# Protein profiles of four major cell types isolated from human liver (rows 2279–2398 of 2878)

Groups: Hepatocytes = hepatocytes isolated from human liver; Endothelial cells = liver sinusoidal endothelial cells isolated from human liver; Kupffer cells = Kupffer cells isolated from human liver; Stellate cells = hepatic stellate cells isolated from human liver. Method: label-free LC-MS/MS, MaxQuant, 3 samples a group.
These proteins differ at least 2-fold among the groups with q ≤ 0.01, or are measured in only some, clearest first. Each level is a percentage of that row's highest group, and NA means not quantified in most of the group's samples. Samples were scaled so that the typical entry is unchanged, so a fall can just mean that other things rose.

| gene | accession | protein name | Hepatocytes | Endothelial cells | Kupffer cells | Stellate cells |
| --- | --- | --- | --- | --- | --- | --- |
| RUVBL1 | Q9Y265 | RuvB-like 1 | 26 | 100 | 93 | 61 |
| DIS3 | Q9Y2L1 | Exosome complex exonuclease RRP44 | 18 | 100 | 27 | 36 |
| ACTR2 | P61160 | Actin-related protein 2 | 25 | 37 | 100 | 74 |
| FNDC3A | Q9Y2H6 | Fibronectin type-III domain-containing protein 3A | 100 | 22 | 34 | 24 |
| WARS2 | Q9UGM6 | Tryptophan--tRNA ligase, mitochondrial | 76 | 17 | 100 | 25 |
| ITGB3 | P05106 | Integrin beta-3 | NA | 100 | 14 | 38 |
| PERP | Q96FX8 | p53 apoptosis effector related to PMP-22 | 100 | 20 | NA | 36 |
| VDAC1 | P21796 | Non-selective voltage-gated ion channel VDAC1 | 100 | 25 | 51 | 50 |
| CYFIP1 | Q7L576 | Cytoplasmic FMR1-interacting protein 1 | 24 | 100 | 97 | 45 |
| APBB1IP | Q7Z5R6 | Amyloid beta A4 precursor protein-binding family B member 1-interacting protein | 11 | NA | 100 | NA |
| ASCC1 | Q8N9N2 | Activating signal cointegrator 1 complex subunit 1 | 59 | 49 | 18 | 100 |
| ATXN2L | Q8WWM7 | Ataxin-2-like protein | 97 | 100 | 20 | 83 |
| CANX | P27824 | Calnexin | 100 | 30 | 84 | 52 |
| LTN1 | O94822 | E3 ubiquitin-protein ligase listerin | 21 | 100 | 33 | 78 |
| NDUFB1 | O75438 | NADH dehydrogenase [ubiquinone] 1 beta subcomplex subunit 1 | 100 | 21 | 21 | 27 |
| GSDME | O60443 | Gasdermin-E | NA | 20 | NA | 100 |
| EFEMP1 | Q12805 | EGF-containing fibulin-like extracellular matrix protein 1 | NA | 20 | NA | 100 |
| NUP62 | P37198 | Nuclear pore glycoprotein p62 | 22 | 27 | 100 | 23 |
| TRIM28 | Q13263 | Transcription intermediary factor 1-beta | 29 | 100 | 87 | 69 |
| MLF2 | Q15773 | Myeloid leukemia factor 2 | 100 | 18 | 29 | 99 |
| MAPK3 | P27361 | Mitogen-activated protein kinase 3 | NA | 100 | 16 | 47 |
| FLNB | O75369 | Filamin-B | 60 | 79 | 23 | 100 |
| PEX16 | Q9Y5Y5 | Peroxisomal membrane protein PEX16 | 100 | 23 | 20 | 27 |
| CYCS | P99999 | Cytochrome c | 100 | 46 | 56 | 23 |
| ERO1A | Q96HE7 | ERO1-like protein alpha | 100 | 27 | 77 | 39 |
| GNL3 | Q9BVP2 | Guanine nucleotide-binding protein-like 3 | 53 | 92 | 23 | 100 |
| BSG | P35613 | Basigin | 38 | 32 | 28 | 100 |
| SLC2A6 | Q9UGQ3 | Solute carrier family 2, facilitated glucose transporter member 6 | NA | 64 | 12 | 100 |
| LETMD1 | Q6P1Q0 | LETM1 domain-containing protein 1 | 100 | NA | 18 | 13 |
| FAF1 | Q9UNN5 | FAS-associated factor 1 | NA | 100 | 20 | 29 |
| AMBP | P02760 | Protein AMBP | 100 | NA | 16 | NA |
| SEPTIN9 | Q9UHD8 | Septin-9 | 25 | 55 | 65 | 100 |
| COPS4 | Q9BT78 | COP9 signalosome complex subunit 4 | 23 | 100 | 60 | 89 |
| LYPLA1 | O75608 | Acyl-protein thioesterase 1 | 100 | 24 | 61 | 21 |
| DPP7 | Q9UHL4 | Dipeptidyl peptidase 2 | 63 | 21 | 100 | 24 |
| AP1G1 | O43747 | AP-1 complex subunit gamma-1 | 63 | 100 | 18 | 70 |
| ITPA | Q9BY32 | Inosine triphosphate pyrophosphatase | 19 | 100 | 23 | 59 |
| TOR1AIP2 | Q8NFQ8 | Torsin-1A-interacting protein 2 | 100 | 31 | 28 | 57 |
| RAB2A | P61019 | Ras-related protein Rab-2A | 100 | 26 | 49 | 53 |
| SPCS1 | Q9Y6A9 | Signal peptidase complex subunit 1 | 69 | 20 | 100 | 41 |
| NFKB1 | P19838 | Nuclear factor NF-kappa-B p105 subunit | 21 | 42 | 100 | 46 |
| AP2B1 | P63010 | AP-2 complex subunit beta | 100 | 21 | 30 | 32 |
| PAFAH1B2 | P68402 | Platelet-activating factor acetylhydrolase IB subunit alpha2 | 19 | 100 | NA | 83 |
| DIP2B | Q9P265 | Disco-interacting protein 2 homolog B | 19 | 100 | 82 | 64 |
| G6PC3 | Q9BUM1 | Glucose-6-phosphatase 3 | NA | 97 | 18 | 100 |
| RCN1 | Q15293 | Reticulocalbin-1 | 69 | 39 | 25 | 100 |
| ALG3 | Q92685 | Dol-P-Man:Man(5)GlcNAc(2)-PP-Dol alpha-1,3-mannosyltransferase | 100 | 22 | 45 | 30 |
| RPL13 | P26373 | Large ribosomal subunit protein eL13 | 100 | 68 | 30 | 71 |
| MARS1 | P56192 | Methionine--tRNA ligase, cytoplasmic | 43 | 100 | 29 | 84 |
| GAPVD1 | Q14C86 | GTPase-activating protein and VPS9 domain-containing protein 1 | 21 | 100 | 43 | 79 |
| SRP9 | P49458 | Signal recognition particle 9 kDa protein | 36 | 47 | 100 | 20 |
| SNX1 | Q13596 | Sorting nexin-1 | 25 | 93 | 91 | 100 |
| TUBB | P07437 | Tubulin beta chain | 25 | 69 | 38 | 100 |
| CLCN7 | P51798 | H(+)/Cl(-) exchange transporter 7 | 29 | 23 | 40 | 100 |
| H0YHG0 | H0YHG0 | DnaJ homolog subfamily C member 14 | 23 | 87 | 100 | 30 |
| LRRC32 | Q14392 | Transforming growth factor beta activator LRRC32 | NA | 26 | NA | 100 |
| SNX17 | Q15036 | Sorting nexin-17 | 21 | 48 | 55 | 100 |
| SRSF10 | O75494 | Serine/arginine-rich splicing factor 10 | 85 | 100 | 23 | 72 |
| ARHGEF2 | Q92974 | Rho guanine nucleotide exchange factor 2 | NA | 47 | 61 | 100 |
| JAGN1 | Q8N5M9 | Protein jagunal homolog 1 | 100 | 24 | 29 | 31 |
| DDHD2 | O94830 | Triacylglycerol hydrolase DDHD2 | NA | 87 | 19 | 100 |
| TEX264 | Q9Y6I9 | Testis-expressed protein 264 | 100 | 50 | 19 | 64 |
| C6 | P13671 | Complement component C6 | 100 | NA | 19 | NA |
| CRIM1 | Q9NZV1 | Cysteine-rich motor neuron 1 protein | NA | 17 | NA | 100 |
| PDP1 | Q9P0J1 | [Pyruvate dehydrogenase [acetyl-transferring]]-phosphatase 1, mitochondrial | NA | 16 | 100 | 30 |
| LRPAP1 | P30533 | Alpha-2-macroglobulin receptor-associated protein | 89 | 26 | 58 | 100 |
| VPS50 | Q96JG6 | Syndetin | 21 | 97 | 100 | 97 |
| CDK5 | Q00535 | Cyclin-dependent kinase 5 | 19 | 27 | 100 | 93 |
| FAU | P62861 | Ubiquitin-like FUBI-ribosomal protein eS30 fusion protein | 79 | 57 | 25 | 100 |
| IFITM3 | Q01628 | Interferon-induced transmembrane protein 3 | 20 | 57 | 34 | 100 |
| RPL9 | P32969 | Large ribosomal subunit protein uL6 | 100 | 69 | 27 | 65 |
| RBM12 | Q9NTZ6 | RNA-binding protein 12 | 26 | 100 | 68 | 40 |
| ROCK1 | Q13464 | Rho-associated protein kinase 1 | 24 | 93 | 95 | 100 |
| DAB2 | P98082 | Disabled homolog 2 | NA | 25 | 23 | 100 |
| VPS26C | O14972 | Vacuolar protein sorting-associated protein 26C | 20 | 38 | 100 | 36 |
| PECAM1 | P16284 | Platelet endothelial cell adhesion molecule | NA | 100 | 39 | NA |
| PLSCR3 | Q9NRY6 | Phospholipid scramblase 3 | NA | 100 | 21 | 81 |
| MCMBP | Q9BTE3 | Mini-chromosome maintenance complex-binding protein | NA | 100 | 48 | 15 |
| POLR2G | P62487 | DNA-directed RNA polymerase II subunit RPB7 | 20 | 31 | 100 | 24 |
| MBLAC2 | Q68D91 | Acyl-coenzyme A thioesterase MBLAC2 | 100 | 26 | 21 | 60 |
| PGM3 | O95394 | Phosphoacetylglucosamine mutase | 33 | 95 | NA | 100 |
| FDXR | P22570 | NADPH:adrenodoxin oxidoreductase, mitochondrial | 100 | 33 | 27 | 67 |
| PLA2G15 | Q8NCC3 | Lysosomal phospholipase A and acyltransferase | 19 | 32 | 64 | 100 |
| DENND4C | Q5VZ89 | DENN domain-containing protein 4C | 21 | 100 | 48 | 40 |
| MECR | Q9BV79 | Enoyl-[acyl-carrier-protein] reductase, mitochondrial | 100 | 25 | 38 | 23 |
| CLIC2 | O15247 | Chloride intracellular channel protein 2 | NA | 19 | 100 | NA |
| TGFBR1 | P36897 | TGF-beta receptor type-1 | NA | NA | 19 | 100 |
| ERGIC2 | Q96RQ1 | Endoplasmic reticulum-Golgi intermediate compartment protein 2 | 95 | 34 | 22 | 100 |
| SCARB2 | Q14108 | Lysosome membrane protein 2 | 54 | 24 | 53 | 100 |
| EXOC3 | O60645 | Exocyst complex component 3 | NA | 62 | 23 | 100 |
| SH3GLB1 | Q9Y371 | Endophilin-B1 | NA | 76 | 28 | 100 |
| TRMT112 | Q9UI30 | Multifunctional methyltransferase subunit TRM112-like protein | 66 | 100 | NA | 18 |
| ZC3H14 | Q6PJT7 | Zinc finger CCCH domain-containing protein 14 | 69 | 100 | 20 | 40 |
| ARFGAP1 | Q8N6T3 | ADP-ribosylation factor GTPase-activating protein 1 | 27 | 100 | 20 | 75 |
| VARS1 | P26640 | Valine--tRNA ligase | 100 | 86 | 30 | 73 |
| SCAMP2 | O15127 | Secretory carrier-associated membrane protein 2 | 34 | 22 | 100 | 41 |
| SLC30A1 | Q9Y6M5 | Proton-coupled zinc antiporter SLC30A1 | 95 | 29 | 30 | 100 |
| TMED2 | Q15363 | Transmembrane emp24 domain-containing protein 2 | 100 | 32 | 31 | 54 |
| IGKC | A0A087WTX5 |  | 14 | NA | 100 | NA |
| CERS4 | Q9HA82 | Ceramide synthase 4 | 100 | NA | 17 | NA |
| IFI16 | Q16666 | Gamma-interferon-inducible protein 16 | NA | 52 | 100 | 23 |
| TIMM29 | Q9BSF4 | Mitochondrial import inner membrane translocase subunit Tim29 | 100 | 42 | 21 | 25 |
| AGPAT4 | Q9NRZ5 | 1-acyl-sn-glycerol-3-phosphate acyltransferase delta | NA | 72 | 21 | 100 |
| TUBB2B | Q9BVA1 | Tubulin beta-2B chain | 68 | 33 | NA | 100 |
| PDIA6 | Q15084 | Protein disulfide-isomerase A6 | 100 | 27 | 62 | 40 |
| MT-ND5 | P03915 | NADH-ubiquinone oxidoreductase chain 5 | 100 | 30 | 95 | 24 |
| PRDX2 | P32119 | Peroxiredoxin-2 | 100 | 30 | 22 | 33 |
| PPIB | P23284 | Peptidyl-prolyl cis-trans isomerase B | 100 | 29 | 55 | 53 |
| SSR3 | Q9UNL2 | Translocon-associated protein subunit gamma | 100 | 43 | 25 | 50 |
| PCID2 | Q5JVF3 | PCI domain-containing protein 2 | 23 | 100 | 21 | 31 |
| ARAP1 | Q96P48 | Arf-GAP with Rho-GAP domain, ANK repeat and PH domain-containing protein 1 | NA | 19 | 100 | 27 |
| PDLIM4 | P50479 | PDZ and LIM domain protein 4 | NA | 26 | NA | 100 |
| FKBP10 | Q96AY3 | Peptidyl-prolyl cis-trans isomerase FKBP10 | NA | 30 | NA | 100 |
| RPRD1B | Q9NQG5 | Regulation of nuclear pre-mRNA domain-containing protein 1B | 32 | 43 | 100 | 21 |
| GSR | P00390 | Glutathione reductase, mitochondrial | 46 | 29 | 100 | 26 |
| TFG | Q92734 | Protein TFG | 100 | 47 | 29 | 63 |
| TLCD1 | Q96CP7 | TLC domain-containing protein 1 | 100 | 21 | NA | 70 |
| SNTB2 | Q13425 | Beta-2-syntrophin | 23 | 94 | 35 | 100 |
| PDS5A | Q29RF7 | Sister chromatid cohesion protein PDS5 homolog A | 23 | 68 | 100 | 31 |
| ACE | P12821 | Angiotensin-converting enzyme | NA | 100 | 16 | NA |